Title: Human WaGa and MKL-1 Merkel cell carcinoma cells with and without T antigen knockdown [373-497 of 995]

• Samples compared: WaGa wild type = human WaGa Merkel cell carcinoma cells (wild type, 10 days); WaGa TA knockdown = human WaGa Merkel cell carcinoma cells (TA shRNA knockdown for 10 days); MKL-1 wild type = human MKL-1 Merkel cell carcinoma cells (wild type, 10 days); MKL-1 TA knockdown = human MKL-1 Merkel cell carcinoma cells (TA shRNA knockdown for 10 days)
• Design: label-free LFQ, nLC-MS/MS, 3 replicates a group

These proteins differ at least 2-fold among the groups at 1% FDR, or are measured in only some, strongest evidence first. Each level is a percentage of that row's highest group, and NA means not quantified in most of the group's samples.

• CAPRIN1; WaGa wild type = 100, WaGa TA knockdown = 91, MKL-1 wild type = 66, MKL-1 TA knockdown = 39
• VPS25; WaGa wild type = 31, WaGa TA knockdown = 41, MKL-1 wild type = 100, MKL-1 TA knockdown = 78
• MAVS; WaGa wild type = 59, WaGa TA knockdown = 100, MKL-1 wild type = 38, MKL-1 TA knockdown = 34
• MACROH2A2; WaGa wild type = 48, WaGa TA knockdown = 100, MKL-1 wild type = 38, MKL-1 TA knockdown = 35
• IGF2R; WaGa wild type = 100, WaGa TA knockdown = 67, MKL-1 wild type = 43, MKL-1 TA knockdown = 40
• PLEKHA5; WaGa wild type = 38, WaGa TA knockdown = 41, MKL-1 wild type = 86, MKL-1 TA knockdown = 100
• NFXL1; WaGa wild type = 100, WaGa TA knockdown = 79, MKL-1 wild type = 25, MKL-1 TA knockdown = 31
• CRIP2; WaGa wild type = 30, WaGa TA knockdown = 37, MKL-1 wild type = 97, MKL-1 TA knockdown = 100
• YWHAZ; WaGa wild type = 94, WaGa TA knockdown = 100, MKL-1 wild type = 55, MKL-1 TA knockdown = 46
• UCHL3; WaGa wild type = 93, WaGa TA knockdown = 100, MKL-1 wild type = 41, MKL-1 TA knockdown = 45
• HDHD3; WaGa wild type = 51, WaGa TA knockdown = 100, MKL-1 wild type = 37, MKL-1 TA knockdown = 31
• BRI3BP; WaGa wild type = 100, WaGa TA knockdown = 68, MKL-1 wild type = 43, MKL-1 TA knockdown = 32
• HNRNPH2; WaGa wild type = 68, WaGa TA knockdown = 100, MKL-1 wild type = 35, MKL-1 TA knockdown = 65
• SLC7A5; WaGa wild type = 100, WaGa TA knockdown = 94, MKL-1 wild type = 47, MKL-1 TA knockdown = 39
• UHRF1; WaGa wild type = 100, WaGa TA knockdown = 30, MKL-1 wild type = 85, MKL-1 TA knockdown = 88
• UGP2; WaGa wild type = 50, WaGa TA knockdown = 45, MKL-1 wild type = 100, MKL-1 TA knockdown = 99
• UST; WaGa wild type = 31, WaGa TA knockdown = 42, MKL-1 wild type = 99, MKL-1 TA knockdown = 100
• MYL6B; WaGa wild type = 48, WaGa TA knockdown = 28, MKL-1 wild type = 100, MKL-1 TA knockdown = 74
• LYSMD2; WaGa wild type = 28, WaGa TA knockdown = 57, MKL-1 wild type = 100, MKL-1 TA knockdown = 79
• TAGLN2; WaGa wild type = 51, WaGa TA knockdown = 39, MKL-1 wild type = 85, MKL-1 TA knockdown = 100
• CSTF1; WaGa wild type = 92, WaGa TA knockdown = 100, MKL-1 wild type = 47, MKL-1 TA knockdown = 38
• CCER2; WaGa wild type = 79, WaGa TA knockdown = 100, MKL-1 wild type = 52, MKL-1 TA knockdown = 37
• ANAPC1; WaGa wild type = 37, WaGa TA knockdown = 30, MKL-1 wild type = 83, MKL-1 TA knockdown = 100
• RDH11; WaGa wild type = 100, WaGa TA knockdown = 86, MKL-1 wild type = 29, MKL-1 TA knockdown = 35
• ACLY; WaGa wild type = 48, WaGa TA knockdown = 49, MKL-1 wild type = 100, MKL-1 TA knockdown = 97
• MCM2; WaGa wild type = 100, WaGa TA knockdown = 48, MKL-1 wild type = 93, MKL-1 TA knockdown = 90
• GPD2; WaGa wild type = 47, WaGa TA knockdown = 53, MKL-1 wild type = 100, MKL-1 TA knockdown = 74
• SRSF6; WaGa wild type = 71, WaGa TA knockdown = 100, MKL-1 wild type = 44, MKL-1 TA knockdown = 47
• TNIK; WaGa wild type = 61, WaGa TA knockdown = 39, MKL-1 wild type = 100, MKL-1 TA knockdown = 93
• DDX1; WaGa wild type = 71, WaGa TA knockdown = 100, MKL-1 wild type = 45, MKL-1 TA knockdown = 62
• EIF2AK2; WaGa wild type = 52, WaGa TA knockdown = 35, MKL-1 wild type = 79, MKL-1 TA knockdown = 100
• MNX1; WaGa wild type = 38, WaGa TA knockdown = 48, MKL-1 wild type = 100, MKL-1 TA knockdown = 96
• FLNA; WaGa wild type = 100, WaGa TA knockdown = 38, MKL-1 wild type = 88, MKL-1 TA knockdown = 64
• FLII; WaGa wild type = 37, WaGa TA knockdown = 39, MKL-1 wild type = 77, MKL-1 TA knockdown = 100
• CELF3; WaGa wild type = 31, WaGa TA knockdown = 100, MKL-1 wild type = NA, MKL-1 TA knockdown = NA
• PNPT1; WaGa wild type = 100, WaGa TA knockdown = 91, MKL-1 wild type = 57, MKL-1 TA knockdown = 43
• RPP38; WaGa wild type = 41, WaGa TA knockdown = 100, MKL-1 wild type = 34, MKL-1 TA knockdown = 32
• MCM7; WaGa wild type = 86, WaGa TA knockdown = 47, MKL-1 wild type = 100, MKL-1 TA knockdown = 94
• MB; WaGa wild type = 32, WaGa TA knockdown = 100, MKL-1 wild type = 42, MKL-1 TA knockdown = 50
• TTYH3; WaGa wild type = 32, WaGa TA knockdown = 45, MKL-1 wild type = 100, MKL-1 TA knockdown = 34
• HMGA1; WaGa wild type = 95, WaGa TA knockdown = 100, MKL-1 wild type = 28, MKL-1 TA knockdown = 36
• ERP29; WaGa wild type = 59, WaGa TA knockdown = 37, MKL-1 wild type = 100, MKL-1 TA knockdown = 82
• YWHAB; WaGa wild type = 100, WaGa TA knockdown = 89, MKL-1 wild type = 41, MKL-1 TA knockdown = 40
• TOM1L1; WaGa wild type = 64, WaGa TA knockdown = 44, MKL-1 wild type = 100, MKL-1 TA knockdown = 100
• ELP2; WaGa wild type = 48, WaGa TA knockdown = 39, MKL-1 wild type = 100, MKL-1 TA knockdown = 83
• DHX15; WaGa wild type = 89, WaGa TA knockdown = 100, MKL-1 wild type = 48, MKL-1 TA knockdown = 52
• CBS; WaGa wild type = 82, WaGa TA knockdown = 45, MKL-1 wild type = 100, MKL-1 TA knockdown = 85
• SNCG; WaGa wild type = 99, WaGa TA knockdown = 100, MKL-1 wild type = 33, MKL-1 TA knockdown = 33
• SPHK2; WaGa wild type = 32, WaGa TA knockdown = 100, MKL-1 wild type = NA, MKL-1 TA knockdown = 31
• FLNC; WaGa wild type = 80, WaGa TA knockdown = 80, MKL-1 wild type = 100, MKL-1 TA knockdown = 39
• CNN3; WaGa wild type = 100, WaGa TA knockdown = 31, MKL-1 wild type = 34, MKL-1 TA knockdown = 37
• HDGFL3; WaGa wild type = 64, WaGa TA knockdown = 100, MKL-1 wild type = 31, MKL-1 TA knockdown = 36
• TSPAN14; WaGa wild type = 94, WaGa TA knockdown = 100, MKL-1 wild type = NA, MKL-1 TA knockdown = 22
• TPP1; WaGa wild type = 53, WaGa TA knockdown = 100, MKL-1 wild type = 43, MKL-1 TA knockdown = 56
• ZNF148; WaGa wild type = 28, WaGa TA knockdown = 100, MKL-1 wild type = 21, MKL-1 TA knockdown = 50
• TPM3; WaGa wild type = 65, WaGa TA knockdown = 40, MKL-1 wild type = 100, MKL-1 TA knockdown = 77
• SEC61A1; WaGa wild type = 98, WaGa TA knockdown = 100, MKL-1 wild type = 35, MKL-1 TA knockdown = 33
• CHCHD4; WaGa wild type = 63, WaGa TA knockdown = 100, MKL-1 wild type = 32, MKL-1 TA knockdown = 31
• GIT1; WaGa wild type = NA, WaGa TA knockdown = 28, MKL-1 wild type = 78, MKL-1 TA knockdown = 100
• SMPD1; WaGa wild type = 73, WaGa TA knockdown = 100, MKL-1 wild type = 32, MKL-1 TA knockdown = 37
• NSUN5; WaGa wild type = 32, WaGa TA knockdown = 36, MKL-1 wild type = 100, MKL-1 TA knockdown = 99
• CDC16; WaGa wild type = 39, WaGa TA knockdown = 34, MKL-1 wild type = 73, MKL-1 TA knockdown = 100
• RIOX1; WaGa wild type = 62, WaGa TA knockdown = 100, MKL-1 wild type = 40, MKL-1 TA knockdown = 46
• PRPSAP2; WaGa wild type = 57, WaGa TA knockdown = 46, MKL-1 wild type = 100, MKL-1 TA knockdown = 97
• PRKDC; WaGa wild type = 73, WaGa TA knockdown = 100, MKL-1 wild type = 50, MKL-1 TA knockdown = 60
• BLMH; WaGa wild type = 45, WaGa TA knockdown = 68, MKL-1 wild type = 99, MKL-1 TA knockdown = 100
• PLCG1; WaGa wild type = 99, WaGa TA knockdown = 39, MKL-1 wild type = 84, MKL-1 TA knockdown = 100
• DDAH1; WaGa wild type = 43, WaGa TA knockdown = 63, MKL-1 wild type = 81, MKL-1 TA knockdown = 100
• SLC25A1; WaGa wild type = 72, WaGa TA knockdown = 100, MKL-1 wild type = 45, MKL-1 TA knockdown = 37
• RFC2; WaGa wild type = 87, WaGa TA knockdown = 44, MKL-1 wild type = 81, MKL-1 TA knockdown = 100
• GFPT1; WaGa wild type = 100, WaGa TA knockdown = 43, MKL-1 wild type = 89, MKL-1 TA knockdown = 61
• AP2A1; WaGa wild type = 64, WaGa TA knockdown = 36, MKL-1 wild type = 76, MKL-1 TA knockdown = 100
• DPYSL3; WaGa wild type = 100, WaGa TA knockdown = 94, MKL-1 wild type = 49, MKL-1 TA knockdown = 43
• LAMB1; WaGa wild type = 100, WaGa TA knockdown = 37, MKL-1 wild type = 79, MKL-1 TA knockdown = 54
• PIR; WaGa wild type = 31, WaGa TA knockdown = NA, MKL-1 wild type = 79, MKL-1 TA knockdown = 100
• YWHAQ; WaGa wild type = 100, WaGa TA knockdown = 71, MKL-1 wild type = 36, MKL-1 TA knockdown = 59
• BCLAF1; WaGa wild type = 95, WaGa TA knockdown = 100, MKL-1 wild type = 33, MKL-1 TA knockdown = 46
• ATXN3; WaGa wild type = 94, WaGa TA knockdown = 100, MKL-1 wild type = NA, MKL-1 TA knockdown = 40
• ARL2; WaGa wild type = 54, WaGa TA knockdown = 40, MKL-1 wild type = 99, MKL-1 TA knockdown = 100
• WDR3; WaGa wild type = 36, WaGa TA knockdown = 63, MKL-1 wild type = 97, MKL-1 TA knockdown = 100
• MYEF2; WaGa wild type = 43, WaGa TA knockdown = 100, MKL-1 wild type = 45, MKL-1 TA knockdown = 87
• DCK; WaGa wild type = 81, WaGa TA knockdown = 44, MKL-1 wild type = 100, MKL-1 TA knockdown = 85
• ACAT2; WaGa wild type = 100, WaGa TA knockdown = 51, MKL-1 wild type = 47, MKL-1 TA knockdown = 41
• TRIR; WaGa wild type = 100, WaGa TA knockdown = NA, MKL-1 wild type = NA, MKL-1 TA knockdown = 29
• LRRC47; WaGa wild type = 93, WaGa TA knockdown = 100, MKL-1 wild type = 48, MKL-1 TA knockdown = 54
• SEC61B; WaGa wild type = 90, WaGa TA knockdown = 100, MKL-1 wild type = 34, MKL-1 TA knockdown = 28
• SPCS1; WaGa wild type = 100, WaGa TA knockdown = 83, MKL-1 wild type = 38, MKL-1 TA knockdown = 33
• GNG4; WaGa wild type = 51, WaGa TA knockdown = 42, MKL-1 wild type = 100, MKL-1 TA knockdown = 76
• PIGK; WaGa wild type = 100, WaGa TA knockdown = 86, MKL-1 wild type = 42, MKL-1 TA knockdown = 35
• NUMA1; WaGa wild type = 43, WaGa TA knockdown = 46, MKL-1 wild type = 82, MKL-1 TA knockdown = 100
• GLUL; WaGa wild type = 100, WaGa TA knockdown = 56, MKL-1 wild type = 31, MKL-1 TA knockdown = NA
• RBMX; WaGa wild type = 87, WaGa TA knockdown = 100, MKL-1 wild type = 30, MKL-1 TA knockdown = 34
• ATP6V0A1; WaGa wild type = 66, WaGa TA knockdown = 100, MKL-1 wild type = 46, MKL-1 TA knockdown = 52
• WDFY1; WaGa wild type = 56, WaGa TA knockdown = 100, MKL-1 wild type = 36, MKL-1 TA knockdown = 41
• RTCB; WaGa wild type = 71, WaGa TA knockdown = 100, MKL-1 wild type = 40, MKL-1 TA knockdown = 66
• MTHFD2; WaGa wild type = 100, WaGa TA knockdown = 38, MKL-1 wild type = 93, MKL-1 TA knockdown = 60
• KPNB1; WaGa wild type = 70, WaGa TA knockdown = 48, MKL-1 wild type = 100, MKL-1 TA knockdown = 91
• MACROH2A1; WaGa wild type = 43, WaGa TA knockdown = 93, MKL-1 wild type = 100, MKL-1 TA knockdown = 87
• ALDH6A1; WaGa wild type = 76, WaGa TA knockdown = 100, MKL-1 wild type = 47, MKL-1 TA knockdown = 54
• MANF; WaGa wild type = 53, WaGa TA knockdown = 46, MKL-1 wild type = 100, MKL-1 TA knockdown = 80
• MCM6; WaGa wild type = 100, WaGa TA knockdown = 49, MKL-1 wild type = 88, MKL-1 TA knockdown = 86
• MTDH; WaGa wild type = 98, WaGa TA knockdown = 100, MKL-1 wild type = 43, MKL-1 TA knockdown = 48
• ETHE1; WaGa wild type = 100, WaGa TA knockdown = 100, MKL-1 wild type = 35, MKL-1 TA knockdown = NA
• SMAP; WaGa wild type = 100, WaGa TA knockdown = 71, MKL-1 wild type = 31, MKL-1 TA knockdown = NA
• ADD1; WaGa wild type = 55, WaGa TA knockdown = 45, MKL-1 wild type = 87, MKL-1 TA knockdown = 100
• UBE2R2; WaGa wild type = 36, WaGa TA knockdown = 63, MKL-1 wild type = 90, MKL-1 TA knockdown = 100
• PHB2; WaGa wild type = 43, WaGa TA knockdown = 53, MKL-1 wild type = 100, MKL-1 TA knockdown = 66
• TKFC; WaGa wild type = 43, WaGa TA knockdown = 55, MKL-1 wild type = 100, MKL-1 TA knockdown = 99
• MVK; WaGa wild type = 43, WaGa TA knockdown = 39, MKL-1 wild type = 80, MKL-1 TA knockdown = 100
• PAM16; WaGa wild type = 96, WaGa TA knockdown = 100, MKL-1 wild type = 52, MKL-1 TA knockdown = 42
• GSR; WaGa wild type = 46, WaGa TA knockdown = 54, MKL-1 wild type = 99, MKL-1 TA knockdown = 100
• SRSF9; WaGa wild type = 43, WaGa TA knockdown = 59, MKL-1 wild type = 53, MKL-1 TA knockdown = 100
• CLASP2; WaGa wild type = 46, WaGa TA knockdown = 40, MKL-1 wild type = 100, MKL-1 TA knockdown = 85
• DDB2; WaGa wild type = 91, WaGa TA knockdown = 44, MKL-1 wild type = 100, MKL-1 TA knockdown = 50
• SUCLG1; WaGa wild type = 85, WaGa TA knockdown = 100, MKL-1 wild type = 46, MKL-1 TA knockdown = 43
• MT-CO2; WaGa wild type = 82, WaGa TA knockdown = 100, MKL-1 wild type = 47, MKL-1 TA knockdown = 41
• METTL13; WaGa wild type = 45, WaGa TA knockdown = 36, MKL-1 wild type = 88, MKL-1 TA knockdown = 100
• DDX18; WaGa wild type = 61, WaGa TA knockdown = 44, MKL-1 wild type = 100, MKL-1 TA knockdown = 82
• RNPEP; WaGa wild type = 54, WaGa TA knockdown = 46, MKL-1 wild type = 100, MKL-1 TA knockdown = 96
• ZNF146; WaGa wild type = 100, WaGa TA knockdown = NA, MKL-1 wild type = NA, MKL-1 TA knockdown = 31
• PPIF; WaGa wild type = 100, WaGa TA knockdown = 44, MKL-1 wild type = 52, MKL-1 TA knockdown = 33
• BAG1; WaGa wild type = 63, WaGa TA knockdown = 100, MKL-1 wild type = 64, MKL-1 TA knockdown = 36
• GPT2; WaGa wild type = 100, WaGa TA knockdown = 42, MKL-1 wild type = 62, MKL-1 TA knockdown = 38
• ANAPC5; WaGa wild type = 29, WaGa TA knockdown = 36, MKL-1 wild type = 98, MKL-1 TA knockdown = 100
• UBA2; WaGa wild type = 92, WaGa TA knockdown = 100, MKL-1 wild type = 49, MKL-1 TA knockdown = 56